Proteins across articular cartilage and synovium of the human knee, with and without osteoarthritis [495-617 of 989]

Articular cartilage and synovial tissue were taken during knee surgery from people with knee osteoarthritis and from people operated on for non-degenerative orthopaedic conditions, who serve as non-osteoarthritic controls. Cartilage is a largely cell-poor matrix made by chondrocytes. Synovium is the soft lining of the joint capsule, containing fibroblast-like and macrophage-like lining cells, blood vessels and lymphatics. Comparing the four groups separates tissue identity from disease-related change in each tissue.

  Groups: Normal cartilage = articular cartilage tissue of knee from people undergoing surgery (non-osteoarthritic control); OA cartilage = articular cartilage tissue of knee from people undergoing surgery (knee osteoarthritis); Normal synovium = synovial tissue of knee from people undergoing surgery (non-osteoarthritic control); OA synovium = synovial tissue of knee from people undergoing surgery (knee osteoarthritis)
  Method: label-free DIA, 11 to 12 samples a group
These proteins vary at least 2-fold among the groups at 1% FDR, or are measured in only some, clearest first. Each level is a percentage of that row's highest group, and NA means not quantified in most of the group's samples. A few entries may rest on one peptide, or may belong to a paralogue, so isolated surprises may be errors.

SRP9 (Signal recognition particle 9 kDa protein): Normal cartilage = 56, OA cartilage = 43, Normal synovium = 57, OA synovium = 100; MTARC1 (Mitochondrial amidoxime-reducing component 1): Normal cartilage = 100, OA cartilage = 100, Normal synovium = 49, OA synovium = 22; MX2 (Interferon-induced GTP-binding protein Mx2): Normal cartilage = 51, OA cartilage = 42, Normal synovium = 100, OA synovium = 92; DES (Desmin): Normal cartilage = 27, OA cartilage = 29, Normal synovium = 88, OA synovium = 100; COL21A1 (Collagen alpha-1(XXI) chain): Normal cartilage = 100, OA cartilage = 99, Normal synovium = 40, OA synovium = 33; AFM (Afamin): Normal cartilage = 87, OA cartilage = 100, Normal synovium = 39, OA synovium = 37; SYK (Tyrosine-protein kinase SYK): Normal cartilage = 45, OA cartilage = 50, Normal synovium = 65, OA synovium = 100; LOXL2 (Lysyl oxidase homolog 2): Normal cartilage = 83, OA cartilage = 100, Normal synovium = 32, OA synovium = 31; IGKV1-17 (Immunoglobulin kappa variable 1-17): Normal cartilage = 67, OA cartilage = 100, Normal synovium = 40, OA synovium = 29; GPAM (Glycerol-3-phosphate acyltransferase 1, mitochondrial): Normal cartilage = 95, OA cartilage = 100, Normal synovium = 52, OA synovium = 24; GXYLT2 (Glucoside xylosyltransferase 2): Normal cartilage = 97, OA cartilage = 100, Normal synovium = 44, OA synovium = 25; TSPAN15 (Tetraspanin-15): Normal cartilage = 41, OA cartilage = 40, Normal synovium = 52, OA synovium = 100; PTK7 (Inactive tyrosine-protein kinase 7): Normal cartilage = 97, OA cartilage = 100, Normal synovium = 41, OA synovium = 67; RHAG (Ammonium transporter Rh type A): Normal cartilage = 100, OA cartilage = 97, Normal synovium = 31, OA synovium = 21; IGKV1-39/IGKV1D-39 (Immunoglobulin kappa variable 1-39): Normal cartilage = 95, OA cartilage = 100, Normal synovium = 45, OA synovium = 30; DAD1 (Dolichyl-diphosphooligosaccharide--protein glycosyltransferase subunit DAD1): Normal cartilage = 49, OA cartilage = 42, Normal synovium = 68, OA synovium = 100; P0DOX4 (Immunoglobulin epsilon heavy chain): Normal cartilage = 95, OA cartilage = 100, Normal synovium = 57, OA synovium = 38; PCDH18 (Protocadherin-18): Normal cartilage = 100, OA cartilage = 88, Normal synovium = 73, OA synovium = 44; PRKCA (Protein kinase C alpha type): Normal cartilage = 88, OA cartilage = 100, Normal synovium = 44, OA synovium = 56; SERPINA1 (Alpha-1-antitrypsin): Normal cartilage = 93, OA cartilage = 100, Normal synovium = 60, OA synovium = 34; FBP1 (Fructose-1,6-bisphosphatase 1): Normal cartilage = 40, OA cartilage = 29, Normal synovium = 47, OA synovium = 100; IGKV1-12/IGKV1D-12 (Immunoglobulin kappa variable 1-12): Normal cartilage = 84, OA cartilage = 100, Normal synovium = 36, OA synovium = 25; BTF3L4 (Transcription factor BTF3 homolog 4): Normal cartilage = 100, OA cartilage = 74, Normal synovium = 46, OA synovium = 57; CD99L2 (CD99 antigen-like protein 2): Normal cartilage = 68, OA cartilage = 100, Normal synovium = 64, OA synovium = 36; SYNPO2 (Synaptopodin-2): Normal cartilage = 34, OA cartilage = 45, Normal synovium = 100, OA synovium = 46.
NDUFB6 (NADH dehydrogenase [ubiquinone] 1 beta subcomplex subunit 6): Normal cartilage = 50, OA cartilage = 42, Normal synovium = 100, OA synovium = 94; CAV2 (Caveolin-2): Normal cartilage = 95, OA cartilage = 100, Normal synovium = 43, OA synovium = 32; IGKV2D-29 (Immunoglobulin kappa variable 2D-29): Normal cartilage = 100, OA cartilage = 70, Normal synovium = 37, OA synovium = 17; HSPA12B (Heat shock 70 kDa protein 12B): Normal cartilage = 35, OA cartilage = 40, Normal synovium = 100, OA synovium = 30; PRXL2A (Peroxiredoxin-like 2A): Normal cartilage = 100, OA cartilage = 87, Normal synovium = 46, OA synovium = 20; ABRACL (Costars family protein ABRACL): Normal cartilage = 22, OA cartilage = 33, Normal synovium = 43, OA synovium = 100; CD5L (CD5 antigen-like): Normal cartilage = 85, OA cartilage = 100, Normal synovium = 44, OA synovium = 29; AGT (Angiotensinogen): Normal cartilage = 100, OA cartilage = 98, Normal synovium = 54, OA synovium = 34; CDC42EP1 (Cdc42 effector protein 1): Normal cartilage = 96, OA cartilage = 100, Normal synovium = 53, OA synovium = 39; EMD (Emerin): Normal cartilage = 86, OA cartilage = 100, Normal synovium = 84, OA synovium = 31; VKORC1 (Vitamin K epoxide reductase complex subunit 1): Normal cartilage = 34, OA cartilage = 37, Normal synovium = 71, OA synovium = 100; TMEM167A (Protein kish-A): Normal cartilage = 40, OA cartilage = 40, Normal synovium = 71, OA synovium = 100; TPPP (Tubulin polymerization-promoting protein): Normal cartilage = 44, OA cartilage = 46, Normal synovium = 100, OA synovium = 68; ADH1C (Alcohol dehydrogenase 1C): Normal cartilage = 27, OA cartilage = 25, Normal synovium = 100, OA synovium = 24; PGM1 (Phosphoglucomutase-1): Normal cartilage = 89, OA cartilage = 100, Normal synovium = 56, OA synovium = 37; EIF4B (Eukaryotic translation initiation factor 4B): Normal cartilage = 74, OA cartilage = 100, Normal synovium = 44, OA synovium = 34; NFIX (Nuclear factor 1 X-type): Normal cartilage = 47, OA cartilage = 49, Normal synovium = 100, OA synovium = 67; SLC44A1 (Choline transporter-like protein 1): Normal cartilage = 100, OA cartilage = 97, Normal synovium = 63, OA synovium = 48; PZP (Pregnancy zone protein): Normal cartilage = 61, OA cartilage = 100, Normal synovium = 21, OA synovium = 21; HEBP2 (Heme-binding protein 2): Normal cartilage = 99, OA cartilage = 100, Normal synovium = 41, OA synovium = 37; COL6A1 (Collagen alpha-1(VI) chain): Normal cartilage = 61, OA cartilage = 95, Normal synovium = 100, OA synovium = 22; H1-1 (Histone H1.1): Normal cartilage = 100, OA cartilage = 100, Normal synovium = 41, OA synovium = 58; COL6A2 (Collagen alpha-2(VI) chain): Normal cartilage = 62, OA cartilage = 90, Normal synovium = 100, OA synovium = 21; IGKV6-21 (Immunoglobulin kappa variable 6-21): Normal cartilage = 100, OA cartilage = 93, Normal synovium = 55, OA synovium = 31; IGHV3-72 (Immunoglobulin heavy variable 3-72): Normal cartilage = 83, OA cartilage = 100, Normal synovium = 48, OA synovium = 30.
PAK6 (Serine/threonine-protein kinase PAK 6): Normal cartilage = 70, OA cartilage = 100, Normal synovium = 45, OA synovium = 30; AHSG (Alpha-2-HS-glycoprotein): Normal cartilage = 100, OA cartilage = 96, Normal synovium = 56, OA synovium = 41; ATP6V0D1 (V-type proton ATPase subunit d 1): Normal cartilage = 51, OA cartilage = 41, Normal synovium = 80, OA synovium = 100; AHR (Aryl hydrocarbon receptor): Normal cartilage = 43, OA cartilage = 61, Normal synovium = 80, OA synovium = 100; PAPSS2 (Bifunctional 3'-phosphoadenosine 5'-phosphosulfate synthase 2): Normal cartilage = 70, OA cartilage = 100, Normal synovium = 37, OA synovium = 35; IGHV3-64 (Immunoglobulin heavy variable 3-64): Normal cartilage = 71, OA cartilage = 100, Normal synovium = 42, OA synovium = 37; AMPH (Amphiphysin): Normal cartilage = 61, OA cartilage = 81, Normal synovium = 100, OA synovium = 36; CDIPT (CDP-diacylglycerol--inositol 3-phosphatidyltransferase): Normal cartilage = 49, OA cartilage = 48, Normal synovium = 96, OA synovium = 100; IGKV3D-15 (Immunoglobulin kappa variable 3D-15): Normal cartilage = 89, OA cartilage = 100, Normal synovium = 54, OA synovium = 33; PTMA (Prothymosin alpha): Normal cartilage = 77, OA cartilage = 100, Normal synovium = 36, OA synovium = 36; FGF7 (Fibroblast growth factor 7): Normal cartilage = 100, OA cartilage = 94, Normal synovium = NA, OA synovium = 32; RPS15A (Small ribosomal subunit protein uS8): Normal cartilage = 43, OA cartilage = 44, Normal synovium = 74, OA synovium = 100; LTC4S (Leukotriene C4 synthase): Normal cartilage = 33, OA cartilage = 32, Normal synovium = 86, OA synovium = 100; ANP32E (Acidic leucine-rich nuclear phosphoprotein 32 family member E): Normal cartilage = 35, OA cartilage = 40, Normal synovium = 45, OA synovium = 100; HP (Haptoglobin): Normal cartilage = 100, OA cartilage = 75, Normal synovium = 32, OA synovium = 27; AKAP12 (A-kinase anchor protein 12): Normal cartilage = 39, OA cartilage = 41, Normal synovium = 100, OA synovium = 18; IGLV3-1 (Immunoglobulin lambda variable 3-1): Normal cartilage = 100, OA cartilage = 60, Normal synovium = 35, OA synovium = 29; SFXN3 (Sideroflexin-3): Normal cartilage = 40, OA cartilage = 38, Normal synovium = 85, OA synovium = 100; CFD (Complement factor D): Normal cartilage = 98, OA cartilage = 100, Normal synovium = 55, OA synovium = 32; RPS13 (Small ribosomal subunit protein uS15): Normal cartilage = 42, OA cartilage = 41, Normal synovium = 79, OA synovium = 100; GPX7 (Glutathione peroxidase 7): Normal cartilage = 100, OA cartilage = 92, Normal synovium = 42, OA synovium = 37; BLMH (Bleomycin hydrolase): Normal cartilage = 100, OA cartilage = 91, Normal synovium = 49, OA synovium = 60; HLA-DMB (HLA class II histocompatibility antigen, DM beta chain): Normal cartilage = 29, OA cartilage = 42, Normal synovium = 59, OA synovium = 100; IGLV1-36 (Immunoglobulin lambda variable 1-36): Normal cartilage = 85, OA cartilage = 100, Normal synovium = 62, OA synovium = 24; MGMT (Methylated-DNA--protein-cysteine methyltransferase): Normal cartilage = 100, OA cartilage = 84, Normal synovium = 59, OA synovium = 43.
SELL (L-selectin): Normal cartilage = 100, OA cartilage = 80, Normal synovium = 40, OA synovium = 35; OLFML2B (Olfactomedin-like protein 2B): Normal cartilage = 100, OA cartilage = 92, Normal synovium = 40, OA synovium = 43; ITGA11 (Integrin alpha-11): Normal cartilage = 89, OA cartilage = 88, Normal synovium = 100, OA synovium = 44; UBE2D1/UBE2D4 (Ubiquitin-conjugating enzyme E2 D1): Normal cartilage = 46, OA cartilage = 40, Normal synovium = 73, OA synovium = 100; DHRS11 (Dehydrogenase/reductase SDR family member 11): Normal cartilage = 93, OA cartilage = 100, Normal synovium = 59, OA synovium = 36; RPS27A (Ubiquitin-ribosomal protein eS31 fusion protein): Normal cartilage = 45, OA cartilage = 37, Normal synovium = 85, OA synovium = 100; IGHV2-70 (Immunoglobulin heavy variable 2-70): Normal cartilage = 89, OA cartilage = 100, Normal synovium = 47, OA synovium = 24; PRDX1 (Peroxiredoxin-1): Normal cartilage = 39, OA cartilage = 32, Normal synovium = 55, OA synovium = 100; HMCN2 (Hemicentin-2): Normal cartilage = NA, OA cartilage = 100, Normal synovium = 62, OA synovium = 21; SDC4 (Syndecan-4): Normal cartilage = 100, OA cartilage = 62, Normal synovium = 21, OA synovium = 25; MRC1 (Macrophage mannose receptor 1): Normal cartilage = 50, OA cartilage = 46, Normal synovium = 100, OA synovium = 91; SERPINA7 (Thyroxine-binding globulin): Normal cartilage = 97, OA cartilage = 100, Normal synovium = 56, OA synovium = 37; ACAT2 (Acetyl-CoA acetyltransferase, cytosolic): Normal cartilage = 100, OA cartilage = 97, Normal synovium = 54, OA synovium = 50; EMILIN3 (EMILIN-3): Normal cartilage = 100, OA cartilage = 86, Normal synovium = 28, OA synovium = NA; COLEC12 (Collectin-12): Normal cartilage = 35, OA cartilage = 31, Normal synovium = 50, OA synovium = 100; IGLV2-8 (Immunoglobulin lambda variable 2-8): Normal cartilage = 100, OA cartilage = 92, Normal synovium = 39, OA synovium = 35; ZYX (Zyxin): Normal cartilage = 100, OA cartilage = 74, Normal synovium = 80, OA synovium = 37; GPSM1 (G-protein-signaling modulator 1): Normal cartilage = 100, OA cartilage = 96, Normal synovium = 55, OA synovium = 45; PGAM1 (Phosphoglycerate mutase 1): Normal cartilage = 79, OA cartilage = 100, Normal synovium = 47, OA synovium = 47; PARVG (Gamma-parvin): Normal cartilage = 42, OA cartilage = 46, Normal synovium = 53, OA synovium = 100; PLCD1 (1-phosphatidylinositol 4,5-bisphosphate phosphodiesterase delta-1): Normal cartilage = 98, OA cartilage = 100, Normal synovium = 55, OA synovium = 44; IGLV3-25 (Immunoglobulin lambda variable 3-25): Normal cartilage = 100, OA cartilage = 95, Normal synovium = 55, OA synovium = 36; BDH1 (D-beta-hydroxybutyrate dehydrogenase, mitochondrial): Normal cartilage = 100, OA cartilage = 86, Normal synovium = 35, OA synovium = 37; P4HA1 (Prolyl 4-hydroxylase subunit alpha-1): Normal cartilage = 96, OA cartilage = 100, Normal synovium = 42, OA synovium = 49; ANP32B (Acidic leucine-rich nuclear phosphoprotein 32 family member B): Normal cartilage = 40, OA cartilage = 55, Normal synovium = 71, OA synovium = 100.
PRKAR2B (cAMP-dependent protein kinase type II-beta regulatory subunit): Normal cartilage = 100, OA cartilage = 81, Normal synovium = 90, OA synovium = 25; CNN1 (Calponin-1): Normal cartilage = 30, OA cartilage = 26, Normal synovium = 100, OA synovium = 69; TNXB (Tenascin-X): Normal cartilage = 48, OA cartilage = 34, Normal synovium = 100, OA synovium = 26; GPNMB (Transmembrane glycoprotein NMB): Normal cartilage = 47, OA cartilage = 53, Normal synovium = 93, OA synovium = 100; TMA7B/TMA7 (Translation machinery-associated protein 7B): Normal cartilage = 98, OA cartilage = 100, Normal synovium = 29, OA synovium = 38; FANCG (Fanconi anemia group G protein): Normal cartilage = 49, OA cartilage = 36, Normal synovium = 78, OA synovium = 100; PYCR1 (Pyrroline-5-carboxylate reductase 1, mitochondrial): Normal cartilage = 81, OA cartilage = 100, Normal synovium = 42, OA synovium = 39; EIF5A (Eukaryotic translation initiation factor 5A-1): Normal cartilage = 55, OA cartilage = 49, Normal synovium = 69, OA synovium = 100; MYH10 (Myosin-10): Normal cartilage = 94, OA cartilage = 100, Normal synovium = 88, OA synovium = 30; HLA-DPA1 (HLA class II histocompatibility antigen, DP alpha 1 chain): Normal cartilage = 30, OA cartilage = 35, Normal synovium = 61, OA synovium = 100; PSTPIP1 (Proline-serine-threonine phosphatase-interacting protein 1): Normal cartilage = 48, OA cartilage = 59, Normal synovium = 84, OA synovium = 100; SCRN2 (Secernin-2): Normal cartilage = 100, OA cartilage = 73, Normal synovium = 54, OA synovium = 38; PROS1 (Vitamin K-dependent protein S): Normal cartilage = 67, OA cartilage = 100, Normal synovium = 45, OA synovium = 37; GNL2 (Nucleolar GTP-binding protein 2): Normal cartilage = 100, OA cartilage = 65, Normal synovium = 45, OA synovium = 50; IGKV1-27 (Immunoglobulin kappa variable 1-27): Normal cartilage = 87, OA cartilage = 100, Normal synovium = 50, OA synovium = 32; ITGA9 (Integrin alpha-9): Normal cartilage = 100, OA cartilage = 100, Normal synovium = 79, OA synovium = 48; ANP32A (Acidic leucine-rich nuclear phosphoprotein 32 family member A): Normal cartilage = 43, OA cartilage = 48, Normal synovium = 67, OA synovium = 100; EMC6 (ER membrane protein complex subunit 6): Normal cartilage = 41, OA cartilage = 66, Normal synovium = 79, OA synovium = 100; HSD3B7 (3 beta-hydroxysteroid dehydrogenase type 7): Normal cartilage = 45, OA cartilage = 45, Normal synovium = 100, OA synovium = 81; SULF1 (Extracellular sulfatase Sulf-1): Normal cartilage = 76, OA cartilage = 100, Normal synovium = 40, OA synovium = 33; VWA5A (von Willebrand factor A domain-containing protein 5A): Normal cartilage = 51, OA cartilage = 43, Normal synovium = 74, OA synovium = 100; PTGFRN (Prostaglandin F2 receptor negative regulator): Normal cartilage = 47, OA cartilage = 36, Normal synovium = 100, OA synovium = 37; MEDAG (Mesenteric estrogen-dependent adipogenesis protein): Normal cartilage = 25, OA cartilage = 30, Normal synovium = 68, OA synovium = 100.